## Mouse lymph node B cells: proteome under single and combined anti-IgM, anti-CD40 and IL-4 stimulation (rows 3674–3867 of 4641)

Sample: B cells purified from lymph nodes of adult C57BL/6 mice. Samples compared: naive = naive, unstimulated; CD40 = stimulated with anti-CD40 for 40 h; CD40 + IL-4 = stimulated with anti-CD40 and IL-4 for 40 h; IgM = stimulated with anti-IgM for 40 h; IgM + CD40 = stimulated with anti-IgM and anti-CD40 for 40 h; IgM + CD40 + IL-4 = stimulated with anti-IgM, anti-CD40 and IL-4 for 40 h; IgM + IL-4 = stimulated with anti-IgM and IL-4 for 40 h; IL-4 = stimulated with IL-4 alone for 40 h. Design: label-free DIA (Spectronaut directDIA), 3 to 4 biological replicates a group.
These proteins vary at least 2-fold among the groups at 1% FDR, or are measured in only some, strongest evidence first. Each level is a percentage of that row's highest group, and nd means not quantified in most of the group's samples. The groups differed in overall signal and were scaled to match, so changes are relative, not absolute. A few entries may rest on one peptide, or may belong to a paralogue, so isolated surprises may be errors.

| Symbol | naive | CD40 | CD40 + IL-4 | IgM | IgM + CD40 | IgM + CD40 + IL-4 | IgM + IL-4 | IL-4 |
| --- | --- | --- | --- | --- | --- | --- | --- | --- |
| Mtm1 | 100 | 81 | 67 | 49 | 50 | 45 | 53 | 100 |
| R3hcc1 | 38 | 54 | 79 | 76 | 93 | 99 | 100 | 74 |
| Camsap1 | nd | 25 | 82 | 35 | 54 | 100 | 97 | 24 |
| Znf428 | nd | 33 | 25 | 86 | 89 | 86 | 100 | 23 |
| Btg1 | 99 | 81 | 42 | 100 | 96 | 77 | 82 | 66 |
| Dnm3 | 100 | 81 | 27 | 16 | 54 | 37 | 27 | 35 |
| Ankzf1 | 49 | 33 | 84 | 53 | 81 | 93 | 100 | 85 |
| Fkbp1a | 49 | 58 | 61 | 94 | 100 | 87 | 76 | 55 |
| Polr3b | 21 | 20 | 28 | 27 | 100 | 30 | 29 | 23 |
| Rbbp8 | nd | 18 | 78 | 38 | 100 | 94 | 88 | 43 |
| Inpp1 | 99 | 86 | 38 | 74 | 100 | 79 | 63 | 60 |
| Prorp | 59 | 28 | 51 | 100 | 96 | 84 | 79 | 44 |
| Il10rb | nd | 44 | 14 | 100 | 49 | 29 | 43 | 51 |
| Pfkm | nd | 38 | 63 | 29 | 44 | 95 | 100 | 18 |
| Rnf10 | nd | nd | 68 | 60 | 66 | 100 | 95 | 32 |
| Xpot | 49 | 61 | 63 | 90 | 100 | 99 | 81 | 53 |
| Rfwd3 | nd | nd | 100 | 18 | 39 | 100 | 96 | nd |
| Tax1bp3 | 100 | 99 | nd | 59 | nd | 43 | 40 | 34 |
| Phaf1 | 100 | 99 | 47 | 56 | 72 | 47 | 39 | 76 |
| Eif4b | 49 | 76 | 82 | 100 | 97 | 96 | 91 | 66 |
| Q8C708 | 100 | 96 | 55 | nd | nd | 32 | 41 | 79 |
| Chfr | 53 | 45 | 100 | 37 | 33 | 71 | 78 | 96 |
| Enpp1 | 91 | 87 | 61 | 35 | 26 | 26 | 28 | 100 |
| Rab6a | 57 | 65 | 80 | 56 | 45 | 55 | 63 | 100 |
| Insrr | nd | 100 | 54 | 17 | 22 | 16 | 18 | 59 |
| Mkrn2 | 40 | 48 | 74 | 88 | 78 | 88 | 100 | 53 |
| Col3a1 | 30 | 100 | nd | nd | nd | nd | nd | nd |
| Arid5b | 22 | 37 | 100 | 28 | 51 | 48 | 70 | 38 |
| Mib2 | nd | nd | nd | nd | nd | 98 | 100 | 33 |
| Mob2 | 99 | 100 | 48 | 66 | 65 | 41 | 31 | 58 |
| Tfeb | 92 | 100 | 62 | 55 | 43 | 45 | 57 | 87 |
| Fahd2a | 100 | 90 | 60 | 32 | 28 | 32 | 42 | 84 |
| Rbms3 | 35 | 67 | 100 | 95 | 77 | 79 | 82 | 90 |
| Tigar | 50 | 39 | 59 | 71 | 94 | 100 | 90 | 36 |
| Sun1 | 100 | 33 | 56 | 35 | 39 | 57 | 61 | 75 |
| Max | 59 | 49 | 88 | 49 | 61 | 61 | 67 | 100 |
| Pnpla8 | 33 | 63 | 26 | 52 | 100 | 60 | 31 | 31 |
| Senp6 | 47 | 29 | 94 | 45 | 66 | 74 | 100 | 50 |
| Nabp1 | nd | 43 | 90 | 57 | 62 | 78 | 77 | 100 |
| Polr3g | nd | nd | 66 | 76 | 87 | 100 | 91 | 36 |
| Ttc13 | nd | nd | 51 | 59 | 57 | 100 | 74 | 27 |
| Mtpn | 76 | 100 | 38 | 88 | 87 | 54 | 40 | 36 |
| Ptpn7 | 100 | 61 | 45 | 57 | 51 | 53 | 53 | 61 |
| Fscn1 | nd | 27 | 61 | nd | 100 | 23 | nd | nd |
| Ptpn22 | nd | 40 | 21 | nd | nd | nd | 20 | 100 |
| Mtmr6 | 93 | 100 | 43 | 61 | 51 | 45 | 42 | 60 |
| Tax1bp1 | 61 | 87 | 79 | 100 | 82 | 76 | 74 | 49 |
| Apob | 39 | 100 | 26 | 37 | 46 | 27 | 42 | 42 |
| Tpk1 | 100 | 83 | 46 | 45 | 31 | 35 | 49 | 50 |
| Rnaseh1 | 100 | 21 | 17 | 17 | 20 | 20 | 18 | 19 |
| Fam43a | nd | 39 | 39 | nd | nd | 25 | 70 | 100 |
| Dalrd3 | 40 | 49 | 78 | 74 | 87 | 100 | 88 | 48 |
| Xpnpep3 | 100 | 56 | 71 | 49 | 50 | 58 | 68 | 80 |
| Lcp2 | nd | nd | 100 | nd | nd | 27 | nd | nd |
| Ramac | 100 | 58 | 56 | 38 | 46 | 54 | 65 | 83 |
| Mydgf | 49 | 67 | 79 | 89 | 84 | 100 | 90 | 70 |
| Kifbp | 35 | 70 | 94 | 73 | 72 | 85 | 100 | 78 |
| Taf12 | 27 | 100 | 99 | 84 | 90 | 79 | 80 | 55 |
| Nek4 | nd | nd | 45 | 100 | nd | 65 | 60 | 33 |
| Ccdc88c | 100 | 80 | 80 | 48 | 40 | 39 | 50 | 89 |
| Adprs | 100 | 70 | 42 | 53 | 48 | 47 | 43 | 56 |
| Slfn8 | 28 | 43 | 70 | 73 | 100 | 31 | 43 | 89 |
| Anapc16 | nd | nd | 34 | 78 | 100 | 80 | 86 | nd |
| Slx4ip | 32 | 31 | 100 | 56 | 64 | 77 | 97 | 93 |
| Cep44 | 100 | 40 | 45 | 39 | 19 | 35 | 32 | 23 |
| Pgls | 100 | 85 | 40 | 62 | 63 | 48 | 48 | 48 |
| Cers2 | 46 | 70 | 87 | 86 | 77 | 100 | 83 | 92 |
| Dennd5b | 100 | 86 | 74 | 68 | 42 | 45 | 60 | 96 |
| Rmnd1 | 100 | 51 | 37 | 25 | 23 | 21 | 23 | 53 |
| Cebpg | 58 | 59 | 64 | 85 | 100 | 73 | 45 | 32 |
| Eno2 | nd | 52 | nd | 29 | 100 | 55 | 31 | 15 |
| Cep78 | 100 | 21 | 29 | 17 | nd | 14 | 29 | 48 |
| Fam133b | 100 | 74 | 82 | 32 | 38 | 47 | 56 | 82 |
| Cd9 | nd | 50 | 44 | 50 | 61 | 100 | 95 | 39 |
| Tasor2 | 55 | 13 | 31 | 22 | 26 | 34 | 70 | 100 |
| Trappc6a | nd | nd | 48 | 30 | 75 | 100 | 89 | 19 |
| Ube2b | 35 | 73 | 64 | 89 | 96 | 100 | 79 | 64 |
| Krtcap2 | 70 | 100 | 52 | 87 | 83 | 71 | 48 | 68 |
| Endog | 100 | 49 | 53 | 42 | 56 | 52 | 46 | 44 |
| Rprd1a | 61 | 28 | 100 | 38 | 46 | 67 | 100 | 77 |
| Snx17 | 100 | 88 | 62 | 69 | 54 | 38 | 48 | 70 |
| Apip | 100 | 53 | 59 | 59 | 64 | 53 | 48 | 53 |
| Golga4 | 60 | 53 | 78 | 49 | 37 | 35 | 57 | 100 |
| Riok1 | 47 | 94 | 91 | 100 | 88 | 80 | 69 | 96 |
| Nt5c3a | 100 | 90 | 49 | 64 | 69 | 61 | 52 | 72 |
| Epc2 | 69 | 36 | 94 | 28 | 36 | 55 | 78 | 100 |
| Ech1 | 100 | 72 | 47 | 70 | 53 | 50 | 50 | 56 |
| Cd53 | 100 | nd | 54 | 57 | nd | 45 | 39 | 88 |
| Pcnt | 100 | 54 | 58 | 55 | 44 | 43 | 54 | 68 |
| Hip1 | 81 | 74 | 69 | 66 | 55 | 49 | 60 | 100 |
| Foxred2 | nd | nd | nd | 100 | nd | nd | 16 | nd |
| Neu1 | nd | nd | 41 | nd | nd | 97 | 100 | 30 |
| Rexo4 | 44 | 68 | 100 | 63 | 77 | 80 | 78 | 72 |
| Rcor3 | 28 | 100 | nd | 18 | nd | nd | nd | nd |
| Nde1 | 43 | 67 | 57 | 99 | 100 | 80 | 67 | 40 |
| Eef1akmt4 | nd | nd | 53 | 100 | 89 | 78 | 67 | 31 |
| Znf385a | 100 | 28 | 19 | 29 | 17 | 15 | 26 | 38 |
| Epm2aip1 | 34 | 39 | 88 | 82 | 100 | 81 | 88 | 42 |
| Ctbp1 | 93 | 100 | 55 | 82 | 58 | 53 | 50 | 76 |
| Scap | nd | 31 | 100 | 46 | 43 | 56 | 99 | 56 |
| Dusp14 | nd | nd | nd | nd | 100 | 73 | 31 | nd |
| Kti12 | 48 | 77 | 83 | 96 | 93 | 100 | 81 | 71 |
| Kat6b | 100 | 58 | 44 | 56 | 60 | 49 | 39 | 54 |
| Riox1 | 58 | 50 | 91 | 71 | 88 | 100 | 98 | 75 |
| Tmem128 | nd | 100 | 38 | 86 | 98 | 55 | 47 | 50 |
| Map3k2 | 76 | 68 | 68 | 40 | 35 | 43 | 47 | 100 |
| Mrpl27 | 39 | 48 | 99 | 78 | 77 | 86 | 100 | 43 |
| Bcap31 | 70 | 85 | 72 | 60 | 48 | 53 | 57 | 100 |
| Tigd2 | 100 | 46 | 28 | nd | nd | 25 | 34 | 28 |
| Slc25a46 | 48 | 100 | 58 | 59 | 31 | 34 | 50 | 88 |
| Hdac5 | 66 | 19 | 43 | 40 | nd | 26 | 82 | 100 |
| Psen1 | 43 | 63 | 100 | 90 | 78 | 74 | 97 | 84 |
| Fxn | 100 | 65 | 40 | 87 | 72 | 51 | 41 | 32 |
| Atf6 | nd | nd | 100 | 28 | 64 | 96 | 81 | 64 |
| Lemd2 | 100 | 55 | 58 | 38 | 34 | 47 | 55 | 83 |
| Mrpl22 | 46 | 62 | 96 | 86 | 95 | 94 | 100 | 72 |
| Dusp12 | 41 | 56 | 93 | 81 | 91 | 100 | 97 | 84 |
| Traf3ip2 | 100 | 67 | 84 | 44 | 47 | 37 | 72 | 76 |
| Ghitm | 47 | 81 | 86 | 100 | 90 | 98 | 90 | 73 |
| Q9CR55 | 71 | 40 | nd | 95 | 96 | 100 | 24 | nd |
| Cenpk | nd | nd | 90 | 60 | 49 | 78 | 100 | 30 |
| Fbxl20 | 100 | 95 | 38 | 62 | 38 | 40 | 33 | 47 |
| Cop1 | 23 | 52 | 100 | 41 | 59 | 75 | 91 | 82 |
| Prdx6 | 78 | 100 | 61 | 80 | 90 | 73 | 52 | 49 |
| Ntmt1 | 42 | 43 | 63 | 69 | 90 | 100 | 79 | 46 |
| Cep192 | 69 | 45 | 100 | 42 | 42 | 52 | 76 | 86 |
| Trmt2b | nd | nd | 23 | 41 | nd | 84 | 100 | 21 |
| Pdlim7 | 100 | 82 | 69 | 61 | 35 | 39 | 57 | 84 |
| Psmb9 | 100 | 69 | 40 | 56 | 64 | 47 | 37 | 60 |
| Pcyt1a | 52 | 71 | 44 | 100 | 90 | 72 | 68 | 58 |
| Tpd52 | 100 | 85 | 52 | 59 | 50 | 59 | 58 | 84 |
| Rmdn3 | 45 | 65 | 100 | 58 | 83 | 98 | 83 | 71 |
| Acot8 | 48 | 54 | 89 | 58 | 60 | 72 | 67 | 100 |
| Mis12 | nd | nd | 57 | 55 | 56 | 67 | 100 | 28 |
| Rad23a | 100 | 54 | 27 | 29 | 26 | 27 | 27 | 33 |
| Trim44 | nd | 18 | 31 | 62 | 100 | 89 | 65 | nd |
| Med29 | nd | nd | 25 | 100 | 83 | 36 | 19 | 28 |
| Mccc1 | 100 | 80 | 62 | 58 | 51 | 48 | 54 | 79 |
| Scd1 | 69 | 49 | 64 | 57 | 95 | 100 | 88 | 40 |
| Chchd7 | 35 | 66 | 75 | 68 | 100 | 69 | 77 | 45 |
| Col6a1 | 62 | 100 | nd | 46 | 34 | nd | nd | 34 |
| Mgll | nd | nd | nd | 21 | 17 | 35 | 100 | nd |
| Pacsin1 | 60 | 60 | 47 | 100 | 59 | 73 | 100 | 85 |
| Lztr1 | nd | 43 | 54 | 86 | 70 | 100 | 80 | 23 |
| Cdc7 | nd | nd | 100 | 28 | 98 | 72 | 96 | nd |
| Npepl1 | 58 | 100 | 50 | 47 | 43 | 45 | 46 | 75 |
| Tmem71 | 100 | 22 | nd | nd | nd | nd | nd | nd |
| Mllt10 | nd | 23 | 64 | 43 | 44 | 48 | 100 | 31 |
| Rint1 | 29 | 67 | 100 | 14 | 23 | 57 | 96 | 71 |
| Med15 | 44 | 29 | 83 | 87 | 100 | 87 | 83 | 57 |
| Arl14ep | 100 | 53 | 35 | 47 | 54 | 41 | 46 | 55 |
| Ppfibp1 | nd | nd | 20 | 46 | 100 | 59 | 85 | 20 |
| Cenpo | nd | nd | 84 | 30 | nd | 66 | 100 | 42 |
| Nagk | 100 | 86 | 48 | 66 | 35 | 47 | 51 | 67 |
| Snupn | 18 | 39 | 85 | 56 | 91 | 100 | 79 | 77 |
| Ascc2 | 32 | 53 | 74 | 74 | 92 | 100 | 89 | 67 |
| Wdsub1 | 39 | 36 | 24 | 33 | 32 | 94 | 100 | 35 |
| Dnajb6 | 48 | 87 | 80 | 84 | 100 | 80 | 79 | 80 |
| Kdsr | 100 | 78 | 45 | 54 | 41 | 38 | 39 | 50 |
| Tbcb | 49 | 73 | 78 | 72 | 62 | 81 | 87 | 100 |
| Hspa1l | 40 | 32 | 63 | 70 | 100 | 84 | 68 | 57 |
| Dennd1b | 100 | 87 | 65 | 30 | 35 | 27 | 40 | 66 |
| Taf13 | 100 | nd | 24 | nd | nd | 16 | 27 | 64 |
| Gabarapl2 | 30 | 48 | 70 | 93 | 92 | 100 | 79 | 69 |
| Uap1l1 | 65 | 70 | 55 | 73 | 47 | 61 | 85 | 100 |
| Trim30a | 54 | 52 | 65 | 46 | 100 | 33 | 40 | 68 |
| Tmbim6 | 56 | 52 | 30 | 44 | 100 | 74 | 20 | 64 |
| Reep4 | 38 | 33 | 100 | 64 | 86 | 100 | 99 | 73 |
| Mbd1 | 96 | 96 | 100 | 49 | 52 | 67 | 76 | 96 |
| Eno1 | 62 | 51 | 54 | 68 | 100 | 95 | 76 | 38 |
| Asf1b | nd | 41 | 100 | 80 | 76 | 88 | 88 | 52 |
| Get3 | 81 | 84 | 47 | 100 | 99 | 75 | 71 | 53 |
| Pon3 | 58 | 63 | 73 | 36 | nd | 20 | 25 | 100 |
| Itfg2 | 61 | 33 | 89 | 55 | 61 | 100 | 95 | 61 |
| Klhdc10 | nd | 16 | 100 | 37 | 46 | 72 | 84 | nd |
| Gpn3 | 49 | 60 | 73 | 100 | 95 | 78 | 78 | 61 |
| Zer1 | 100 | 83 | 54 | 76 | 47 | 39 | 47 | 72 |
| Xpa | 100 | 62 | 40 | 76 | 71 | 27 | 32 | 47 |
| Smdt1 | nd | 21 | 81 | 24 | nd | 91 | 100 | 46 |
| Arhgap21 | nd | nd | 35 | 23 | 29 | 58 | 100 | 31 |
| Chuk | 100 | 79 | 45 | 71 | 85 | 57 | 39 | 63 |
| Diaph1 | 83 | 64 | 77 | 72 | 49 | 61 | 68 | 100 |
| Virma | 64 | 48 | 88 | 45 | 53 | 81 | 82 | 100 |
| Dnajc19 | 39 | 52 | 100 | 76 | 67 | 75 | 71 | 64 |
| Gfer | 54 | 60 | 88 | 41 | 46 | 64 | 96 | 100 |
| Acadsb | 75 | 91 | 78 | 63 | 48 | 60 | 67 | 100 |
| Rps15 | 42 | 75 | 98 | 84 | 96 | 99 | 100 | 89 |
| Rbm19 | 32 | 52 | 72 | 95 | 98 | 100 | 98 | 47 |
| Snrpc | 83 | 100 | 51 | 98 | 96 | 69 | 48 | 54 |
| Man2b2 | 57 | 66 | 92 | 65 | 47 | 80 | 94 | 100 |
| Tomm22 | 43 | 44 | 52 | 58 | 94 | 100 | 86 | 32 |
| Fez2 | nd | nd | 72 | 19 | 22 | 47 | 100 | 35 |
| Ube2ql1 | nd | 100 | 75 | 38 | 27 | 27 | 61 | 91 |
| Mtrf1l | 42 | 37 | 91 | 42 | 50 | 62 | 82 | 100 |